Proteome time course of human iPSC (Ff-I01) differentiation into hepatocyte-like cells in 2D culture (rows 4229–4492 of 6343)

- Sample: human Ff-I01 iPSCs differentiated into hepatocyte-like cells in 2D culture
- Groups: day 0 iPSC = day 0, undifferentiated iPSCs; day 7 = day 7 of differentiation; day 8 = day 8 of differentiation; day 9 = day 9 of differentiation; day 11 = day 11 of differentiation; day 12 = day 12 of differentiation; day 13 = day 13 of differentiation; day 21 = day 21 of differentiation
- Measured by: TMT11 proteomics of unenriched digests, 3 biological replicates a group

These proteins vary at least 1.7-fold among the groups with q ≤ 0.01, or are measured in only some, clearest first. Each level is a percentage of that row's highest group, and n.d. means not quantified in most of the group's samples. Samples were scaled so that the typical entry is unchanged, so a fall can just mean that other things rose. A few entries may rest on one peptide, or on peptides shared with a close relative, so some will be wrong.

gene,description,day 0 iPSC,day 7,day 8,day 9,day 11,day 12,day 13,day 21
BRPF1,Peregrin,50,100,95,94,72,65,43,32
RWDD4,RWD domain-containing protein 4,100,35,40,43,40,40,34,35
FAM193B,Protein FAM193B,57,31,33,55,100,96,82,55
NONO,Non-POU domain-containing octamer-binding protein,53,100,81,82,72,59,69,40
VRK2,Serine/threonine-protein kinase VRK2,39,79,92,84,100,97,95,60
RPRD1B,Regulation of nuclear pre-mRNA domain-containing protein 1B,72,100,92,91,76,78,70,46
DUS1L,tRNA-dihydrouridine(16/17) synthase [NAD(P)(+)]-like,94,86,99,100,92,80,69,37
CPOX,"Oxygen-dependent coproporphyrinogen-III oxidase, mitochondrial",44,39,46,36,42,53,68,100
IQSEC1,IQ motif and SEC7 domain-containing protein 1,72,45,45,49,68,100,91,87
CTNND1,Catenin delta-1,30,55,55,49,48,67,74,100
MDH1,"Malate dehydrogenase, cytoplasmic",100,25,23,43,47,43,43,51
CD47,Leukocyte surface antigen CD47,49,33,39,45,43,46,56,100
RCOR1,REST corepressor 1,47,100,84,71,96,89,90,45
SEPTIN9,Septin-9,55,42,41,52,80,77,89,100
CPSF6,Cleavage and polyadenylation specificity factor subunit 6,100,68,64,79,72,65,58,36
DDX19A,ATP-dependent RNA helicase DDX19A,100,39,41,47,44,42,37,36
DHRS11,Dehydrogenase/reductase SDR family member 11,100,36,40,39,49,56,54,73
RPL18,60S ribosomal protein L18,90,40,50,45,55,59,55,100
TRIP10,Cdc42-interacting protein 4,40,67,62,71,80,91,100,95
ATP5ME,"ATP synthase F(0) complex subunit e, mitochondrial",31,67,64,57,62,72,80,100
EFHD2,EF-hand domain-containing protein D2,70,92,79,64,45,47,49,100
ZMYND8,MYND-type zinc finger-containing chromatin reader ZMYND8,100,90,73,66,67,54,57,44
POLR2C,DNA-directed RNA polymerase II subunit RPB3,100,99,86,89,80,64,68,47
CCDC22,Coiled-coil domain-containing protein 22,42,54,60,75,77,82,81,100
MIEF2,Mitochondrial dynamics protein MID49,32,54,60,64,76,97,100,27
FRAS1,Extracellular matrix organizing protein FRAS1,30,23,35,44,81,90,100,30
GTF2F2,General transcription factor IIF subunit 2,100,93,79,73,68,50,50,37
EIF3M,Eukaryotic translation initiation factor 3 subunit M,100,52,43,47,45,42,41,38
ZDHHC7,Palmitoyltransferase ZDHHC7,36,86,96,85,91,100,98,80
ADA,Adenosine deaminase,100,25,28,36,37,33,32,30
EVI5,Ecotropic viral integration site 5 protein homolog,31,27,29,33,44,55,55,100
THOP1,Thimet oligopeptidase,100,50,37,46,35,31,34,31
DCBLD2,"Discoidin, CUB and LCCL domain-containing protein 2",27,84,68,77,71,90,100,36
TRIM21,E3 ubiquitin-protein ligase TRIM21,62,48,44,49,36,43,42,100
CALCOCO2,Calcium-binding and coiled-coil domain-containing protein 2,29,42,54,57,63,82,100,54
RAB11A,Ras-related protein Rab-11A,52,37,39,38,37,51,50,100
CHID1,Chitinase domain-containing protein 1,43,56,59,60,76,88,100,49
CCDC134,Coiled-coil domain-containing protein 134,45,100,98,77,70,56,59,46
SH3BP4,SH3 domain-binding protein 4,62,100,69,57,51,52,45,34
NUDT21,Cleavage and polyadenylation specificity factor subunit 5,100,89,85,96,80,65,66,42
HPCAL1,Hippocalcin-like protein 1,35,27,31,36,27,32,42,100
CARS1,"Cysteine--tRNA ligase, cytoplasmic",100,62,53,52,36,37,37,67
GTPBP2,GTP-binding protein 2,84,100,83,78,49,46,45,71
RPE,Ribulose-phosphate 3-epimerase,100,34,33,40,38,32,29,41
EEF1B2,Elongation factor 1-beta,81,44,40,52,60,53,62,100
TRRAP,Transformation/transcription domain-associated protein,77,99,100,95,85,79,68,41
PPM1A,Protein phosphatase 1A,100,42,39,44,37,39,35,57
GSTA4,Glutathione S-transferase A4,87,28,40,65,64,62,58,100
LENG8,Leukocyte receptor cluster member 8,71,100,78,78,59,59,55,41
ACTG1,"Actin, cytoplasmic 2",40,86,76,61,59,66,81,100
SPRYD4,SPRY domain-containing protein 4,84,51,50,48,46,44,59,100
RBM15,RNA-binding protein 15,42,100,86,84,71,72,68,46
LCMT2,tRNA wybutosine-synthesizing protein 4,79,74,69,55,39,33,31,100
PRPF18,Pre-mRNA-splicing factor 18,85,100,90,86,75,55,60,45
HEATR3,HEAT repeat-containing protein 3,100,63,66,56,56,51,40,50
TMEM87A,Transmembrane protein 87A,53,38,45,46,62,71,89,100
PPP1R13L,RelA-associated inhibitor,39,63,54,41,67,100,93,68
CASTOR2,Cytosolic arginine sensor for mTORC1 subunit 2,100,48,43,55,39,31,24,26
RAB3GAP2,Rab3 GTPase-activating protein non-catalytic subunit,100,45,49,49,47,52,51,65
RBMX,"RNA-binding motif protein, X chromosome",50,96,100,97,83,77,54,35
NUS1,Dehydrodolichyl diphosphate synthase complex subunit NUS1,32,100,87,57,61,73,77,45
ELL,RNA polymerase II elongation factor ELL,81,100,99,100,80,65,56,49
REPIN1,DNA-binding protein REPIN1,100,36,39,44,47,50,38,30
SLC7A2,Cationic amino acid transporter 2,81,43,51,39,30,69,95,100
COQ8A,"Atypical kinase COQ8A, mitochondrial",100,44,38,49,73,73,65,64
NPM1,Nucleophosmin,89,100,77,48,42,39,47,49
RCCD1,RCC1 domain-containing protein 1,100,46,42,46,41,33,36,31
CRBN,Protein cereblon,100,50,53,62,47,42,43,35
PGP,Glycerol-3-phosphate phosphatase,66,28,28,40,39,40,52,100
DDX3Y,ATP-dependent RNA helicase DDX3Y,59,49,54,59,64,77,74,100
SH3BP1,SH3 domain-binding protein 1,100,52,52,55,46,47,39,35
DNAJB1,DnaJ homolog subfamily B member 1,100,84,78,75,57,49,37,49
WBP4,WW domain-binding protein 4,100,84,74,79,64,58,51,39
SNRNP40,U5 small nuclear ribonucleoprotein 40 kDa protein,81,100,84,88,81,63,65,45
UBQLN1,Ubiquilin-1,90,100,94,86,63,59,66,44
FAM118B,Protein FAM118B,100,77,64,75,59,41,39,31
NOL7,U3 small nucleolar RNA-associated protein NOL7,92,100,88,88,75,75,61,34
PARG,Poly(ADP-ribose) glycohydrolase,100,50,49,53,49,46,35,38
AP1S1,AP-1 complex subunit sigma-1A,37,36,45,45,47,73,71,100
XRCC4,DNA repair protein XRCC4,100,67,59,66,53,37,35,40
SPPL3,Signal peptide peptidase-like 3,37,71,64,79,84,100,93,31
SLBP,Histone RNA hairpin-binding protein,100,90,85,84,68,38,38,30
RNF14,E3 ubiquitin-protein ligase RNF14,67,41,49,37,42,53,59,100
NOP2,28S rRNA (cytosine(4447)-C(5))-methyltransferase,38,100,88,65,51,49,50,43
CWF19L1,CWF19-like protein 1,100,84,74,78,63,51,43,39
GCLM,Glutamate--cysteine ligase regulatory subunit,100,51,53,50,41,46,42,97
GLTP,Glycolipid transfer protein,100,34,35,42,35,33,36,55
SOD1,Superoxide dismutase [Cu-Zn],90,46,51,48,40,31,36,100
EMILIN2,EMILIN-2,18,32,73,51,100,95,82,47
EAF1,ELL-associated factor 1,14,14,20,19,15,14,21,100
BLVRB,Flavin reductase (NADPH),60,63,57,50,33,36,34,100
UBR4,E3 ubiquitin-protein ligase UBR4,100,38,43,49,53,53,48,56
ICE1,Little elongation complex subunit 1,100,79,68,73,70,48,44,27
UXS1,UDP-glucuronic acid decarboxylase 1,32,62,68,55,56,61,65,100
PIGK,GPI-anchor transamidase,37,77,86,79,94,100,88,72
PWP1,Periodic tryptophan protein 1 homolog,68,99,100,75,61,61,64,44
TMEM126A,Transmembrane protein 126A,36,59,57,47,48,54,54,100
PTBP1,Polypyrimidine tract-binding protein 1,57,100,88,77,74,65,76,45
ZKSCAN8,Zinc finger protein with KRAB and SCAN domains 8,68,98,100,96,95,83,62,40
ENY2,Transcription and mRNA export factor ENY2,95,100,96,97,87,77,72,44
PLA2G15,Lysosomal phospholipase A and acyltransferase,37,53,62,80,84,73,82,100
BCKDHB,"2-oxoisovalerate dehydrogenase subunit beta, mitochondrial",70,40,49,49,69,82,100,88
SAMD8,Sphingomyelin synthase-related protein 1,29,89,77,97,100,82,83,74
FKBP3,Peptidyl-prolyl cis-trans isomerase FKBP3,88,34,36,55,62,56,56,100
AGAP1,"Arf-GAP with GTPase, ANK repeat and PH domain-containing protein 1",100,47,45,54,50,53,52,41
Mgu,Uroporphyrinogen-III synthase,100,38,45,44,71,78,60,40
KPNA6,Importin subunit alpha-7,100,68,68,65,57,60,54,44
AP5S1,AP-5 complex subunit sigma-1,45,40,50,60,56,59,65,100
XYLT2,Xylosyltransferase 2,33,88,90,74,76,81,100,82
MED9,Mediator of RNA polymerase II transcription subunit 9,61,100,95,85,79,61,63,45
NOP58,Nucleolar protein 58,54,83,100,85,70,72,61,35
UGT8,2-hydroxyacylsphingosine 1-beta-galactosyltransferase,100,29,31,32,29,29,36,98
IGLON5,IgLON family member 5,57,96,64,58,52,82,100,27
PHLDB2,Pleckstrin homology-like domain family B member 2,44,49,77,100,98,85,83,62
PHF5A,PHD finger-like domain-containing protein 5A,68,100,80,80,71,53,61,46
C5orf22,UPF0489 protein C5orf22,100,97,82,64,38,33,37,49
KCTD5,BTB/POZ domain-containing protein KCTD5,54,50,44,38,40,43,51,100
BZW2,Basic leucine zipper and W2 domain-containing protein 2,100,33,31,42,46,37,33,30
GREB1L,GREB1-like protein,37,30,43,65,100,90,93,35
NLGN2,Neuroligin-2,71,93,100,82,73,72,75,36
SDK1,Protein sidekick-1,39,71,84,100,100,30,38,30
SLC4A1AP,Kanadaptin,84,100,72,75,62,43,47,41
MPG,DNA-3-methyladenine glycosylase,52,100,94,81,93,87,70,45
SLC30A6,Zinc transporter 6,26,43,43,52,60,74,100,74
ATG7,Ubiquitin-like modifier-activating enzyme ATG7,100,42,46,52,50,51,43,35
COG4,Conserved oligomeric Golgi complex subunit 4,41,55,59,45,56,64,77,100
SRI,Sorcin,100,31,30,44,36,40,38,46
PPM1J,Protein phosphatase 1J,100,48,58,60,58,53,49,33
FAU,40S ribosomal protein S30,98,40,44,55,66,65,60,100
GLRX3,Glutaredoxin-3,100,44,39,45,37,37,37,28
ZNF330,Zinc finger protein 330,100,40,39,34,40,44,32,46
ACTR3B,Actin-related protein 3B,100,55,70,74,82,82,87,45
ADAMTS9,A disintegrin and metalloproteinase with thrombospondin motifs 9,32,100,89,92,92,75,69,78
UBP1,Upstream-binding protein 1,100,93,89,95,98,84,85,46
AAAS,Aladin,100,94,76,67,65,56,48,41
SOD3,Extracellular superoxide dismutase [Cu-Zn],32,37,82,97,70,88,100,33
LOH12CR1,Loss of heterozygosity 12 chromosomal region 1 protein,44,55,56,57,64,70,82,100
LRRC8B,Volume-regulated anion channel subunit LRRC8B,72,100,97,97,66,57,58,35
HSF1,Heat shock factor protein 1,100,64,66,72,61,50,42,36
CACNB3,Voltage-dependent L-type calcium channel subunit beta-3,22,100,99,77,40,36,27,54
PGM2,Phosphopentomutase,74,27,27,34,37,33,44,100
SRRT,Serrate RNA effector molecule homolog,84,100,87,89,74,65,66,48
BOLA2,BolA-like protein 2,100,45,38,40,35,33,40,69
SAFB,Scaffold attachment factor B1,52,100,77,68,64,56,62,42
CTH,Cystathionine gamma-lyase,100,32,45,46,38,42,44,100
SPART,Spartin,44,38,64,55,90,93,100,61
H2AC14,Histone H2A type 1-J,64,80,95,100,96,93,59,32
UFM1,Ubiquitin-fold modifier 1,39,30,28,41,38,45,47,100
ENOPH1,Enolase-phosphatase E1,100,31,30,34,32,31,34,37
RBX1,E3 ubiquitin-protein ligase RBX1,100,57,52,56,60,53,48,40
KLHL26,Kelch-like protein 26,100,71,76,90,71,51,48,39
ZNF511,Zinc finger protein 511,100,61,56,59,58,43,45,38
CLSPN,Claspin,100,59,60,67,38,33,35,46
EXOC8,Exocyst complex component 8,51,72,84,93,85,89,91,100
ZC3HC1,Nuclear-interacting partner of ALK,94,100,84,80,72,56,66,39
TKFC,Triokinase/FMN cyclase,100,42,45,48,43,40,34,30
ANAPC5,Anaphase-promoting complex subunit 5,100,51,53,51,47,46,45,40
ALDH4A1,"Delta-1-pyrroline-5-carboxylate dehydrogenase, mitochondrial",100,37,37,35,34,34,45,73
SNRPA,U1 small nuclear ribonucleoprotein A,100,94,82,83,74,67,63,47
TEAD1,Transcriptional enhancer factor TEF-1,77,100,99,90,78,59,52,42
TRIM56,E3 ubiquitin-protein ligase TRIM56,66,49,51,49,47,47,50,100
ACLY,ATP-citrate synthase,100,34,44,34,37,58,82,87
RTL8C,Retrotransposon Gag-like protein 8C,41,46,55,60,56,85,100,96
PTPRA,Receptor-type tyrosine-protein phosphatase,46,40,61,73,78,95,100,46
CLK2,Dual specificity protein kinase CLK2,83,89,81,100,72,61,63,35
PAAT,ATPase PAAT,100,77,59,52,61,69,77,34
BIN3,Bridging integrator 3,36,59,75,86,100,86,74,44
UBAP2L,Ubiquitin-associated protein 2-like,100,40,40,50,61,57,59,48
USP22,Ubiquitin carboxyl-terminal hydrolase 22,100,92,84,79,59,56,44,35
ANAPC13,Anaphase-promoting complex subunit 13,100,38,38,37,41,38,38,47
SENP3,Sentrin-specific protease 3,77,100,99,84,77,75,70,44
SH3BGRL2,SH3 domain-binding glutamic acid-rich-like protein 2,37,38,46,48,73,55,60,100
COG3,Conserved oligomeric Golgi complex subunit 3,40,57,64,47,60,72,87,100
C19orf25,UPF0449 protein C19orf25,40,80,80,73,65,73,89,100
THOC3,THO complex subunit 3,100,95,80,76,62,55,55,22
PALM3,Paralemmin-3,79,46,35,36,73,64,100,75
SPINDOC,Spindlin interactor and repressor of chromatin-binding protein,100,59,57,58,42,34,34,64
STARD4,StAR-related lipid transfer protein 4,100,50,49,37,38,42,50,78
SESN3,Sestrin-3,100,30,30,50,83,71,93,59
CUL1,Cullin-1,100,44,47,51,56,57,52,48
FNTB,Protein farnesyltransferase subunit beta,100,42,37,44,53,59,71,89
USF2,Upstream stimulatory factor 2,65,100,86,73,74,68,72,43
SSBP3,Single-stranded DNA-binding protein 3,68,100,76,93,78,46,39,31
C9orf78,Splicing factor C9orf78,100,70,52,46,44,37,35,30
ANAPC4,Anaphase-promoting complex subunit 4,100,62,57,60,53,48,48,46
NDUFS6,"NADH dehydrogenase [ubiquinone] iron-sulfur protein 6, mitochondrial",36,54,51,44,54,62,72,100
RNPC3,RNA-binding region-containing protein 3,45,100,89,80,67,59,60,49
TIRAP,Toll/interleukin-1 receptor domain-containing adapter protein,36,69,74,89,84,93,100,95
PAXIP1,PAX-interacting protein 1,82,99,100,98,95,84,76,43
CUTC,Copper homeostasis protein cutC homolog,100,82,77,80,75,61,45,35
DDX50,ATP-dependent RNA helicase DDX50,88,82,98,100,94,89,72,37
SMAP2,Stromal membrane-associated protein 2,35,74,65,42,34,38,39,100
MDH2,"Malate dehydrogenase, mitochondrial",33,62,61,44,54,57,75,100
DHRS13,Dehydrogenase/reductase SDR family member 13,32,96,100,86,79,93,80,86
SCFD2,Sec1 family domain-containing protein 2,60,44,52,45,67,86,92,100
EIF5B,Eukaryotic translation initiation factor 5B,100,49,51,51,51,51,47,76
RESF1,Retroelement silencing factor 1,66,100,90,83,75,44,57,33
NHLRC2,NHL repeat-containing protein 2,100,47,44,44,38,38,34,53
ZNF326,DBIRD complex subunit ZNF326,57,100,94,93,79,70,75,43
AKR7A2,Aflatoxin B1 aldehyde reductase member 2,63,45,51,54,65,76,94,100
CDC5L,Cell division cycle 5-like protein,57,99,100,85,76,76,60,41
CCNT2,Cyclin-T2,100,42,46,55,64,68,62,73
DIP2B,Disco-interacting protein 2 homolog B,70,36,37,40,46,53,62,100
PPP4R3B,Serine/threonine-protein phosphatase 4 regulatory subunit 3B,100,59,47,51,60,42,40,36
NOL6,Nucleolar protein 6,87,100,93,75,70,73,68,39
PBDC1,Protein PBDC1,100,33,29,42,49,48,44,46
PPP1R2,Protein phosphatase inhibitor 2,100,45,40,34,31,32,32,35
DDAH1,"N(G),N(G)-dimethylarginine dimethylaminohydrolase 1",81,31,35,44,42,35,31,100
MSRB2,"Methionine-R-sulfoxide reductase B2, mitochondrial",37,50,51,51,64,85,100,98
POMGNT1,"Protein O-linked-mannose beta-1,2-N-acetylglucosaminyltransferase 1",36,72,68,63,77,77,100,63
SNX33,Sorting nexin-33,69,45,51,62,70,90,100,79
DCAF13,DDB1- and CUL4-associated factor 13,98,100,98,96,90,85,60,38
UBE2D1,Ubiquitin-conjugating enzyme E2 D1,100,50,47,58,42,41,39,33
CDK5RAP3,CDK5 regulatory subunit-associated protein 3,39,73,73,56,62,69,81,100
CLASRP,CLK4-associating serine/arginine rich protein,78,100,82,86,62,52,52,25
DNASE2,Deoxyribonuclease-2-alpha,31,71,72,100,79,73,56,85
SNX21,Sorting nexin-21,100,90,84,92,73,66,52,40
POLR2A,DNA-directed RNA polymerase II subunit RPB1,87,100,91,85,78,67,67,47
MICAL3,[F-actin]-monooxygenase MICAL3,49,39,40,47,53,63,66,100
PIP4K2A,Phosphatidylinositol 5-phosphate 4-kinase type-2 alpha,93,43,44,58,71,83,100,80
STIP1,Stress-induced-phosphoprotein 1,100,53,46,54,46,41,33,45
FAM83H,Protein FAM83H,41,63,62,60,59,55,62,100
HDAC4,Histone deacetylase 4,100,39,36,35,33,32,30,37
HSPA9,"Stress-70 protein, mitochondrial",58,49,49,38,46,50,62,100
GMDS,"GDP-mannose 4,6 dehydratase",100,43,44,46,39,42,33,55
PTPN11,Tyrosine-protein phosphatase non-receptor type 11,100,43,39,47,38,42,44,95
BTBD2,BTB/POZ domain-containing protein 2,100,55,48,62,65,53,55,34
PTP4A2,Protein tyrosine phosphatase type IVA 2,54,50,49,55,69,76,92,100
PIGT,GPI-anchor transamidase component PIGT,39,66,83,69,80,89,85,100
C12orf57,Protein C10,100,76,57,47,49,46,51,48
SPIRE1,Protein spire homolog 1,21,75,100,97,99,88,66,91
PTPA,Serine/threonine-protein phosphatase 2A activator,100,32,27,35,33,30,30,30
RPS24,40S ribosomal protein S24,100,37,52,58,68,65,53,87
DHX33,ATP-dependent RNA helicase DHX33,75,100,92,76,74,69,61,41
OTUD5,OTU domain-containing protein 5,67,100,47,81,67,39,32,29
ATAD3B,ATPase family AAA domain-containing protein 3B,36,62,54,37,36,49,59,100
CXXC5,CXXC-type zinc finger protein 5,73,32,36,71,100,72,77,40
SF3B1,Splicing factor 3B subunit 1,92,100,88,87,82,79,69,48
GDAP2,Ganglioside-induced differentiation-associated protein 2,42,76,90,80,80,87,100,96
ATP1A1,Sodium/potassium-transporting ATPase subunit alpha-1,42,58,58,69,65,88,100,99
PIK3R2,Phosphatidylinositol 3-kinase regulatory subunit beta,100,39,42,43,61,75,71,59
POLR3F,DNA-directed RNA polymerase III subunit RPC6,100,86,80,81,76,58,61,31
FDFT1,Squalene synthase,32,41,60,54,48,79,100,38
SKIC3,Superkiller complex protein 3,100,41,55,56,70,74,65,91
TAF5L,TAF5-like RNA polymerase II p300/CBP-associated factor-associated factor 65 kDa subunit 5L,65,100,96,90,83,73,78,44
SUB1,Activated RNA polymerase II transcriptional coactivator p15,100,59,52,58,53,34,33,28
TMCC1,Transmembrane and coiled-coil domains protein 1,41,84,89,79,84,93,100,64
RBM33,RNA-binding protein 33,69,100,85,67,62,55,54,50
RGL2,Ral guanine nucleotide dissociation stimulator-like 2,72,56,59,58,44,48,42,100
GALNT1,Polypeptide N-acetylgalactosaminyltransferase 1,39,47,53,55,64,98,99,100
COPS7A,COP9 signalosome complex subunit 7a,100,60,57,54,43,46,39,63
MGMT,Methylated-DNA--protein-cysteine methyltransferase,87,38,40,38,51,61,74,100
OSGEP,tRNA N6-adenosine threonylcarbamoyltransferase,100,86,69,66,55,47,42,53
PYGO2,Pygopus homolog 2,94,71,81,100,99,71,58,33
SP1,Transcription factor Sp1,45,100,65,63,71,55,46,36
SLC16A1,Monocarboxylate transporter 1,77,44,50,69,74,92,100,37
CLK3,Dual specificity protein kinase CLK3,48,100,86,89,62,52,45,44
TOMM7,Mitochondrial import receptor subunit TOM7 homolog,39,78,60,60,79,82,99,100
LYAR,Cell growth-regulating nucleolar protein,70,100,84,100,83,83,66,30
CANT1,Soluble calcium-activated nucleotidase 1,32,63,73,46,55,63,82,100
TASOR,Protein TASOR,100,96,89,78,73,67,65,47
GRB10,Growth factor receptor-bound protein 10,100,71,69,69,52,47,42,51
NUP37,Nucleoporin Nup37,99,100,83,82,69,63,59,47
GSTCD,Glutathione S-transferase C-terminal domain-containing protein,100,43,48,41,41,46,46,41